== Mouse plasma metabolites under caloric restriction, acarbose, estrogen or rapamycin ==

Blood plasma was collected from mice on a control diet, on caloric restriction, or given one of three drugs reported to extend mouse lifespan. It was then profiled by reversed-phase LC-MS in negative ion mode. Acarbose inhibits intestinal alpha-glucosidases and slows starch digestion, rapamycin inhibits mTOR signalling, and caloric restriction cuts food intake without malnutrition. The estrogen group is named only as estrogen treatment; the exact compound and dose are not given.

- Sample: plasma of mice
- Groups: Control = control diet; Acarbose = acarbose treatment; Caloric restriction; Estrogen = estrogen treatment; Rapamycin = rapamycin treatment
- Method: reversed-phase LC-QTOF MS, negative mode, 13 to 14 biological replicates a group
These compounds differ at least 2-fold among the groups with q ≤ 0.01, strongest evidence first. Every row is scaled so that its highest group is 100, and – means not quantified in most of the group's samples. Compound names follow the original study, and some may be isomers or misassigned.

- Palmitoleic acid	Control = 66, Acarbose = 18, Caloric restriction = 100, Estrogen = 45, Rapamycin = 54
- Myristoleic acid	Control = 74, Acarbose = 23, Caloric restriction = 100, Estrogen = 45, Rapamycin = 52
- Myristic acid	Control = 77, Acarbose = 27, Caloric restriction = 100, Estrogen = 52, Rapamycin = 74
- Threonic acid (tentative)	Control = 9, Acarbose = 9, Caloric restriction = 100, Estrogen = 9, Rapamycin = 12
- Catechol	Control = 45, Acarbose = 100, Caloric restriction = 26, Estrogen = 43, Rapamycin = 42
- Stearidonic acid (tentative)	Control = 62, Acarbose = 45, Caloric restriction = 100, Estrogen = 38, Rapamycin = 65
- Aminohydroxybutanoic acid	Control = 96, Acarbose = 57, Caloric restriction = 45, Estrogen = 100, Rapamycin = 75

Palmitoleic, myristoleic and myristic acids all peak under caloric restriction. This fits the fasting-driven release of free fatty acids from adipose tissue, but the timing of blood sampling relative to the last meal is not stated. Catechol is highest in acarbose-treated mice; in plasma it largely comes from gut microbial metabolism, which acarbose is known to reshape by sending undigested starch to the colon.